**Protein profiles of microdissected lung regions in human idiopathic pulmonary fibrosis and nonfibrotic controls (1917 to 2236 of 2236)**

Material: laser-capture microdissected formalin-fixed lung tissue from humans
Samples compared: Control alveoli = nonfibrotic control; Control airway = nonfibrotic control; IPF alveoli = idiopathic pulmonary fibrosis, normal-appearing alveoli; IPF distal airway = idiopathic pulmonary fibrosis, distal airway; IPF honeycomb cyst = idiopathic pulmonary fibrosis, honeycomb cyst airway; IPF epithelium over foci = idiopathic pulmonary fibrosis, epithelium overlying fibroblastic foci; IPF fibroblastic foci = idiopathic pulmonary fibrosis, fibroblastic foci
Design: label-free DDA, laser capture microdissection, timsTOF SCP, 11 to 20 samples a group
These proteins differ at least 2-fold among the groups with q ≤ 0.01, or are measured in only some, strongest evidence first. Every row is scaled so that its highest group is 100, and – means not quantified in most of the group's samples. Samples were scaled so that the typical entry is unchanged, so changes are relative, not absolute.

| Symbol | Control alveoli | Control airway | IPF alveoli | IPF distal airway | IPF honeycomb cyst | IPF epithelium over foci | IPF fibroblastic foci |
| --- | --- | --- | --- | --- | --- | --- | --- |
| PAWR | – | 65 | – | 31 | 43 | 100 | 35 |
| PDLIM4 | – | 28 | – | 60 | 37 | 93 | 100 |
| RNF40 | – | – | – | 100 | 40 | – | – |
| ERO1A | – | 48 | 67 | 73 | 99 | 100 | 48 |
| ABCF1 | – | 27 | – | 36 | 58 | 40 | 100 |
| PURA | 71 | 100 | 95 | 69 | 59 | 39 | 54 |
| SPAG9 | – | – | – | 52 | 100 | – | 39 |
| KARS1 | 34 | 67 | 32 | 100 | 74 | 35 | 52 |
| UBAP2L | – | 64 | – | 100 | 87 | 52 | 41 |
| RCN2 | – | – | – | 39 | 42 | – | 100 |
| CYB5B | – | – | 43 | 100 | 93 | – | 90 |
| SMC1A | – | 42 | 30 | 100 | 81 | 29 | 46 |
| SACM1L | 76 | 43 | 100 | 47 | 48 | 76 | 53 |
| ARHGAP35 | – | – | – | 100 | 77 | – | 39 |
| SNRPGP15 | – | 100 | – | 45 | 40 | 74 | – |
| RALY | 48 | 81 | 57 | 90 | 99 | 100 | 70 |
| NAP1L4 | – | 85 | 50 | 100 | 85 | 50 | 81 |
| KHSRP | 45 | 100 | 38 | 83 | 77 | 59 | 46 |
| BPI | – | – | 58 | – | – | 100 | 37 |
| CLPX | – | – | – | 47 | 37 | – | 100 |
| ETHE1 | – | 29 | 63 | 56 | 89 | 100 | 57 |
| MFGE8 | – | – | 41 | – | – | 33 | 100 |
| CHCHD6 | – | 74 | – | 100 | 84 | 44 | – |
| SPA17 | – | 78 | – | 100 | 48 | – | – |
| DRC3 | – | 42 | – | 100 | 30 | – | – |
| UFM1 | – | 64 | 42 | 81 | 100 | 46 | 71 |
| H2AC11 | 100 | 100 | 98 | 72 | 44 | 54 | 44 |
| RAB4B | – | 100 | – | 55 | 37 | 25 | – |
| COPS6 | – | 35 | – | 84 | 100 | 63 | 98 |
| LCA5 | – | 77 | – | 100 | 48 | – | – |
| ACSL4 | – | – | 50 | – | 31 | 100 | – |
| EPS8L1 | – | 63 | 34 | 89 | 100 | 74 | – |
| PSME2 | 52 | 46 | 47 | 79 | 100 | 59 | 98 |
| PSMD2 | 43 | 99 | 49 | 100 | 87 | 89 | 60 |
| NPHP1 | – | 80 | – | 100 | 43 | – | – |
| SHMT1 | 62 | 76 | 39 | 57 | 100 | 54 | – |
| OPA1 | – | 57 | 35 | 100 | 100 | 70 | 67 |
| EML4 | 43 | 29 | 51 | 57 | 80 | 100 | 63 |
| GCLC | – | 65 | – | 100 | 28 | – | – |
| PSPH | – | 100 | – | 71 | 36 | – | – |
| RRM2B | – | 73 | – | 64 | 48 | 100 | 32 |
| MON2 | – | 100 | – | 26 | 37 | – | – |
| SLC22A4 | – | 100 | – | 90 | 29 | – | – |
| LRPAP1 | – | – | – | 47 | 39 | – | 100 |
| ESRP2 | – | 100 | – | 72 | 56 | 41 | – |
| JCHAIN | 100 | 42 | 90 | 48 | 80 | 87 | 76 |
| ATP6V1D | – | – | – | 49 | 65 | 41 | 100 |
| TTC21B | – | 70 | – | 100 | 30 | – | – |
| SAR1A | – | 66 | 88 | 39 | 49 | 100 | 76 |
| PNPT1 | – | 100 | – | 73 | 55 | 34 | – |
| EIF5A | 65 | 50 | 47 | 68 | 92 | 72 | 100 |
| SRP14 | – | 66 | – | 100 | 77 | 42 | 47 |
| CLIC2 | – | – | 100 | – | – | 49 | 60 |
| RAP1A | – | – | – | 71 | 36 | – | 100 |
| ANPEP | – | – | – | 51 | 100 | 37 | – |
| SAP18 | – | – | – | 100 | 73 | – | 31 |
| ATAD3A | – | 100 | – | 99 | 87 | 53 | 45 |
| NDUFB5 | – | 46 | – | 80 | 100 | – | 87 |
| PI4K2A | – | – | 24 | 68 | 100 | 52 | – |
| PSMD3 | – | 66 | 36 | 74 | 93 | 100 | 67 |
| NAP1L1 | – | 85 | 65 | 88 | 60 | 46 | 100 |
| PTMS | 53 | 41 | 62 | 27 | 46 | 78 | 100 |
| RBM8A | – | 38 | 31 | 74 | 57 | 100 | 37 |
| VAPA | – | 63 | 34 | 94 | 100 | 38 | 55 |
| ERAP1 | 100 | 78 | 82 | 81 | 89 | 98 | 50 |
| CFAP44 | – | 33 | – | 100 | 63 | – | – |
| PRKACA | 85 | 66 | 58 | 100 | 76 | 41 | 95 |
| PDXK | 57 | 66 | 53 | 51 | 64 | 100 | 45 |
| MAP2 | – | – | 100 | – | – | 41 | 41 |
| TMEM87B | – | – | – | – | 100 | – | 44 |
| NOMO1 | – | 71 | 76 | 92 | 87 | 100 | 39 |
| KPNA6 | – | 53 | – | 100 | 74 | – | 30 |
| BCO2 | – | 75 | – | 100 | 32 | – | – |
| ARHGEF1 | – | – | 44 | 44 | 55 | 100 | 44 |
| SPCS2 | 73 | 99 | 100 | 50 | 44 | 93 | 60 |
| VPS36 | – | 63 | – | 100 | 78 | – | 37 |
| NME5 | – | 100 | – | 96 | 40 | – | – |
| CHMP1B | – | – | 76 | 45 | 85 | 100 | 86 |
| ANP32B | – | – | – | 84 | 100 | – | 39 |
| TAF15 | – | – | – | 100 | 96 | – | 39 |
| GTF2F2 | – | 75 | – | 100 | 60 | – | 46 |
| CCDC39 | – | 30 | – | 100 | 56 | – | – |
| EIF3L | – | 88 | 42 | 85 | 100 | 82 | 88 |
| UTRN | 54 | 47 | 74 | 70 | 58 | 41 | 100 |
| OCC1 | – | 49 | – | 100 | 38 | – | – |
| CDH13 | 100 | – | 33 | – | – | – | 51 |
| NSFL1C | 39 | 100 | 52 | 90 | 76 | 54 | 60 |
| NDUFV2 | – | – | – | 66 | 100 | 30 | 34 |
| LUZP1 | – | – | – | 38 | 61 | – | 100 |
| COMT | 62 | 81 | 100 | 43 | 56 | 83 | 42 |
| IGHA2 | 100 | 46 | 92 | 38 | 34 | 83 | 41 |
| GCN1 | – | 68 | 34 | 87 | 100 | 58 | 56 |
| TUBB3 | – | 78 | – | 100 | 29 | 37 | 46 |
| PSMD4 | – | 47 | 39 | 59 | 94 | 54 | 100 |
| HTRA2 | – | 100 | – | 80 | 75 | 47 | 41 |
| IMPDH2 | 49 | 68 | 58 | 65 | 78 | 43 | 100 |
| COL4A5 | – | – | – | 30 | – | – | 100 |
| LRRC71 | – | – | – | 100 | 34 | – | – |
| RMDN1 | – | – | – | 100 | 46 | – | – |
| NUDT21 | – | 85 | – | 100 | 89 | 46 | 59 |
| CD2AP | 51 | 69 | 69 | 100 | 83 | 60 | 39 |
| COPS8 | – | 77 | – | 47 | 100 | 54 | 30 |
| TTLL12 | – | 100 | 31 | 35 | 53 | 53 | – |
| USP9X | 65 | 63 | 47 | 100 | 79 | 74 | 50 |
| GNA14 | – | 100 | – | 60 | 35 | – | – |
| PFKL | 100 | 82 | 86 | 58 | 49 | 81 | 75 |
| AP1S1 | – | 100 | 37 | 70 | 73 | 89 | – |
| CTSC | 100 | 44 | 83 | 54 | 37 | 68 | 48 |
| PRDX4 | 94 | 74 | 98 | 48 | 72 | 100 | 75 |
| MOGS | – | 99 | 41 | 84 | 73 | 100 | 64 |
| TBC1D24 | – | 100 | – | 44 | – | – | – |
| DEK | – | 73 | – | 96 | 100 | 40 | 97 |
| EML3 | – | 99 | – | 70 | 100 | – | 38 |
| DPCD | – | 62 | – | 100 | 43 | – | – |
| DDX5 | 41 | 93 | 51 | 100 | 94 | 75 | 41 |
| NDUFS8 | – | – | – | 100 | 73 | 32 | – |
| TP53RK | – | 44 | – | 97 | 100 | – | – |
| RPL5 | 48 | 75 | 52 | 100 | 100 | 75 | 79 |
| STEAP4 | – | 49 | – | 37 | 100 | 48 | – |
| SNRPB2 | – | – | – | 100 | 63 | – | 31 |
| NMT1 | – | – | – | 86 | 64 | 33 | 100 |
| SNAP29 | – | 60 | – | 100 | 92 | 39 | 49 |
| GAS8 | – | 38 | – | 100 | 67 | – | – |
| CSK | 94 | 58 | 79 | 42 | 58 | 68 | 100 |
| TSGA10 | – | 80 | – | 100 | 18 | – | – |
| SAXO2 | – | 67 | – | 100 | 56 | – | – |
| ZFYVE19 | – | – | – | 39 | 79 | – | 100 |
| PTPA | – | 48 | – | 100 | 77 | 45 | 38 |
| QSOX1 | 91 | 54 | 73 | 52 | 68 | 100 | 45 |
| GNA13 | – | 41 | 100 | 44 | 64 | 88 | 72 |
| ABI1 | 91 | 100 | 77 | 91 | 80 | 42 | 75 |
| PTER | – | 100 | – | 79 | 93 | 44 | – |
| RAB11FIP1 | – | – | 57 | 59 | 43 | 100 | 32 |
| UNC45A | – | 91 | 53 | 65 | 100 | 65 | 38 |
| RABIF | – | 88 | – | 64 | 100 | 86 | 43 |
| DNAJC9 | – | – | – | 100 | – | – | 44 |
| ADSL | – | – | 38 | 44 | 49 | 38 | 100 |
| HTATSF1 | – | 51 | – | 100 | 64 | 36 | – |
| CLXN | – | 90 | – | 100 | 49 | – | – |
| LONP1 | 93 | 82 | 65 | 100 | 97 | 79 | 43 |
| VPS51 | – | – | – | 42 | 100 | – | – |
| CTSB | 55 | 39 | 83 | 43 | 79 | 100 | 55 |
| RAB35 | – | – | 68 | 39 | 51 | 47 | 100 |
| ELOB | – | 38 | – | 100 | 80 | 59 | 92 |
| EML1 | – | – | 38 | 100 | 52 | – | 82 |
| SPAG8 | – | 100 | – | 90 | 36 | – | – |
| IFT22 | – | 59 | – | 100 | 36 | – | – |
| RSPH1 | – | 100 | – | 89 | 37 | – | – |
| RAB34 | – | – | – | 52 | 41 | – | 100 |
| NCF4 | – | – | 100 | – | – | 59 | 42 |
| NUP210 | – | 75 | – | 39 | 60 | 100 | – |
| TFG | 63 | 49 | 62 | 54 | 64 | 53 | 100 |
| SMPD2 | – | 95 | – | 100 | 45 | – | – |
| GPRC5C | – | 100 | – | 56 | 53 | 38 | – |
| GSPT1 | – | 42 | – | 91 | 100 | 39 | 79 |
| TSNAX | – | – | – | 100 | 97 | – | 38 |
| EFHC1 | – | 74 | – | 100 | 54 | – | – |
| SF3A2 | – | 89 | – | 100 | 81 | 49 | – |
| RER1 | – | 98 | 36 | 67 | 63 | 100 | 46 |
| PYGB | 61 | 53 | 65 | 44 | 56 | 85 | 100 |
| NBAS | – | 100 | – | 36 | 33 | 27 | – |
| C6orf132 | – | 71 | 100 | 62 | 51 | 34 | – |
| DNAI4 | – | 83 | – | 100 | 48 | – | – |
| EPS8L2 | – | 86 | 41 | 62 | 76 | 100 | – |
| ACOT1 | 70 | 38 | 76 | 39 | 42 | 69 | 100 |
| THEM6 | – | 76 | 69 | 42 | 72 | 100 | – |
| DUSP14 | 97 | 94 | 80 | 64 | 45 | 100 | – |
| UNC93B1 | – | 100 | – | 97 | 48 | – | – |
| LSM12 | – | 100 | – | 46 | 51 | – | 36 |
| TXLNA | – | 47 | – | 100 | 80 | 63 | – |
| NCLN | – | 99 | 49 | 44 | 43 | 100 | 42 |
| TES | 67 | 46 | 47 | 66 | 95 | 100 | 71 |
| H1-2 | 38 | 60 | 60 | 100 | 75 | 36 | 57 |
| PDS5A | – | – | – | 54 | 100 | 36 | – |
| HYDIN | – | 47 | – | 100 | 58 | – | 100 |
| GNG12 | 66 | 85 | 78 | 59 | 46 | 78 | 100 |
| CHCHD3 | 49 | 88 | 76 | 70 | 57 | 100 | 55 |
| OSCP1 | – | 100 | – | 75 | 39 | – | – |
| DCDC2 | – | – | – | 100 | 39 | – | – |
| BTF3L4 | – | 66 | 41 | 79 | 69 | 57 | 100 |
| AIMP1 | – | 62 | – | 82 | 100 | 43 | 43 |
| TRIP6 | – | – | – | – | 39 | 100 | – |
| PSMC5 | – | 64 | 44 | 100 | 97 | 72 | 74 |
| CCS | – | – | 76 | 70 | 63 | 100 | 38 |
| ATP5MF | – | 42 | – | 100 | 85 | – | 51 |
| SUCLG1 | – | 63 | 44 | 100 | 85 | 47 | 48 |
| ELMO2 | – | – | – | 43 | – | – | 100 |
| IFT46 | – | – | – | 100 | 40 | – | – |
| OLA1 | – | 46 | 40 | 71 | 100 | 44 | 76 |
| DUT | – | 54 | – | 100 | 65 | – | 50 |
| PIN1 | – | 87 | – | 100 | 74 | 45 | 45 |
| CFAP263 | – | 41 | – | 100 | 54 | – | – |
| HSPA4L | – | 100 | – | 41 | 30 | – | – |
| KYNU | – | 80 | 85 | 38 | 100 | 87 | – |
| PLEKHA5 | – | 25 | – | 100 | 79 | 67 | – |
| PSMA5 | 100 | 59 | 60 | 52 | 45 | 50 | 50 |
| WASF2 | – | 55 | 100 | 87 | 75 | 42 | 53 |
| COPS3 | 55 | 92 | 45 | 100 | 82 | 66 | 72 |
| ERP44 | 46 | 86 | 82 | 86 | 100 | 93 | 63 |
| CFAP74 | – | 100 | – | 87 | 39 | – | – |
| PLEKHS1 | – | 29 | – | 70 | 100 | – | – |
| CFAP206 | – | 42 | – | 100 | 60 | – | – |
| RAB25 | – | 98 | – | 85 | 100 | 47 | – |
| MKS1 | – | 100 | – | 97 | 43 | – | – |
| VPS26B | – | – | – | 70 | 79 | 48 | 100 |
| KIF21A | – | 100 | – | 97 | 44 | – | – |
| RPS17 | – | 56 | 41 | 58 | 100 | 83 | 52 |
| NECTIN2 | – | – | 100 | 40 | 51 | 49 | – |
| CEP290 | – | 98 | – | 100 | 29 | – | 32 |
| MYDGF | 62 | 41 | 81 | 87 | 72 | 100 | 80 |
| CYP20A1 | – | – | – | 85 | 100 | – | 49 |
| UBXN11 | – | 71 | – | 100 | 43 | – | – |
| KGD4 | – | 53 | – | 100 | 81 | 76 | 48 |
| ZC2HC1A | – | 100 | – | 50 | 16 | – | – |
| PSMD10 | – | – | – | 100 | – | – | 42 |
| MUC5AC | – | 100 | – | 46 | 30 | – | – |
| PGK2 | – | – | – | 50 | 47 | – | 100 |
| NPHP4 | – | 69 | – | 100 | 45 | – | – |
| HOATZ | – | – | – | 100 | 45 | – | – |
| SMAP1 | – | – | – | – | 44 | 100 | – |
| SNX18 | – | 100 | 85 | 58 | 47 | 81 | 65 |
| KYAT3 | – | 100 | – | 45 | 44 | 63 | – |
| VPS25 | – | – | – | 100 | 97 | – | 47 |
| TNKS1BP1 | 63 | 45 | 66 | 62 | 100 | 84 | 80 |
| PPP1CC | – | 95 | – | 49 | 51 | – | 100 |
| RIBC2 | – | 91 | – | 100 | 38 | – | – |
| PCM1 | – | 58 | – | 100 | 79 | – | – |
| ECHDC1 | 71 | 57 | 52 | 47 | 70 | 100 | 49 |
| NUTF2 | 60 | 83 | 79 | 80 | 63 | 49 | 100 |
| IPO4 | – | 100 | – | 60 | 72 | – | 66 |
| H2BC12 | 87 | 100 | 85 | 75 | 47 | 52 | 63 |
| ODAD1 | – | 52 | – | 100 | 49 | – | – |
| GLIPR2 | 100 | 86 | 99 | 91 | 48 | 81 | 87 |
| TOMM34 | – | 73 | – | 100 | 72 | – | – |
| DNAI1 | – | 46 | – | 100 | 64 | – | – |
| NEFM | 34 | 76 | 56 | 10 | – | 100 | – |
| LCN2 | 100 | 52 | 91 | 51 | 82 | 44 | 56 |
| MAN1A2 | – | – | – | 50 | 100 | – | – |
| TUBB1 | 35 | 55 | 100 | 35 | – | – | – |
| DNALI1 | – | 36 | – | 100 | 42 | – | – |
| UBE2O | – | – | 100 | 48 | 63 | – | – |
| RPL30 | 49 | 74 | 57 | 72 | 100 | 69 | 73 |
| CAPSL | – | 40 | – | 100 | 47 | – | – |
| DNAH6 | – | 45 | – | 100 | 62 | – | 100 |
| NQO1 | – | 76 | – | 100 | 48 | – | – |
| STIM1 | – | 70 | 46 | 80 | 100 | 90 | 71 |
| TRIP11 | – | 21 | 39 | 82 | 100 | 24 | – |
| ENDOG | – | 100 | – | 90 | 48 | – | – |
| DCAF7 | – | – | – | 100 | – | – | 46 |
| ARSD | – | 100 | – | 76 | 46 | – | – |
| PFDN6 | – | – | – | 100 | 92 | 46 | 99 |
| PSME3 | – | – | – | 97 | 100 | 77 | 46 |
| PAK4 | – | 100 | – | 49 | 52 | – | – |
| RPS23 | 57 | 51 | 48 | 70 | 100 | 64 | 66 |
| PGM2L1 | – | 100 | – | 77 | 64 | 50 | – |
| SEC24B | – | 91 | – | 86 | 100 | 49 | 96 |
| NUP153 | – | – | – | 100 | 50 | – | – |
| PPP1R2 | – | 48 | – | 100 | 63 | – | 83 |
| IFT27 | – | 89 | – | 100 | 65 | – | – |
| ADNP | – | 66 | – | 49 | 52 | – | 100 |
| TGOLN2 | – | – | – | 100 | 50 | – | 49 |
| ATIC | 50 | 50 | 55 | 84 | 100 | 78 | 77 |
| RPS27 | 50 | 66 | 56 | 82 | 100 | 91 | 84 |
| DYNC1H1 | 50 | 100 | 71 | 70 | 61 | 80 | 69 |
| TGFB1I1 | – | – | 75 | – | – | 52 | 100 |
| SLC27A2 | – | 50 | – | 100 | 45 | – | – |
| SYNM | – | – | 57 | – | – | – | 100 |
| RPL38 | – | – | – | 51 | 69 | – | 100 |
| WFS1 | 59 | 100 | 49 | 76 | 45 | 67 | – |
| HPGD | – | – | 100 | – | – | – | 73 |
| TM7SF2 | – | 63 | 90 | 54 | 63 | 100 | – |
| IFT70A | – | 53 | – | 100 | 75 | – | – |
| IFT81 | – | 49 | – | 100 | 57 | – | – |
| ODAD4 | – | 85 | – | 100 | 56 | – | – |
| PRODH | – | 65 | 65 | 38 | 95 | 100 | – |
| CYP4X1 | – | 92 | – | 100 | 91 | – | – |
| AK7 | – | 70 | – | 100 | 63 | – | – |
| ZFR | – | 69 | – | 100 | 42 | – | – |
| DRC7 | – | 100 | – | 44 | 31 | – | – |
| EPB42 | 75 | – | 100 | – | – | 53 | – |
| CCDC88C | – | 62 | – | 100 | 49 | – | – |
| DNAAF3 | – | 100 | 47 | 51 | 47 | – | – |
| LRRC46 | – | 46 | – | 90 | 100 | – | – |
| TMEM67 | – | 52 | – | 100 | 56 | – | – |
| LEO1 | – | – | 100 | 39 | 37 | 53 | – |
| CDA | 100 | 80 | 59 | 66 | – | 51 | – |
| COPS2 | – | – | – | 100 | 62 | – | 95 |
| IFT88 | – | 79 | – | 100 | 59 | – | – |
| CETN2 | – | 74 | – | 100 | 63 | – | – |
| PAFAH1B3 | – | 67 | – | 95 | 100 | 72 | – |
| CA4 | 100 | – | 91 | – | – | – | – |
| H2AC6 | 75 | 90 | 91 | 100 | – | 69 | – |
| THY1 | – | – | – | – | – | – | 100 |
| IRAG1 | – | – | – | – | – | – | 100 |
| UCHL1 | – | – | – | – | – | – | 100 |
| LAMB1 | – | – | – | – | – | – | 100 |
| ASPN | – | – | – | – | – | – | 100 |
| CMA1 | – | – | – | – | – | – | 100 |
| MUSTN1 | – | – | – | – | – | – | 100 |
| LTBP1 | – | – | – | – | – | – | 100 |
| ESYT3 | – | – | – | – | – | – | 100 |
| OLFML1 | – | – | – | – | – | – | 100 |
| JPH2 | – | – | – | – | – | – | 100 |
| SGCD | – | – | – | – | – | – | 100 |
| P4HA1 | – | – | – | – | – | – | 100 |
| SYNPO2 | – | – | – | – | – | – | 100 |
| PRKG1 | – | – | – | – | – | – | 100 |
| CPA3 | – | – | – | – | – | – | 100 |
| RCN3 | – | – | – | – | – | – | 100 |
| ITGA5 | – | – | – | – | – | – | 100 |
| NEXN | – | – | – | – | – | – | 100 |
| MOXD1 | – | – | – | – | – | – | 100 |
| THBS2 | – | – | – | – | – | – | 100 |
| LDB3 | – | – | – | – | – | – | 100 |
| MYO1F | – | – | – | – | – | 100 | – |
| OLFML3 | – | – | – | – | – | – | 100 |
| KANK3 | – | – | 100 | – | – | – | – |
| LMOD1 | – | – | – | – | – | – | 100 |
| FKBP10 | – | – | – | – | – | – | 100 |
| FBLN2 | – | – | – | – | – | – | 100 |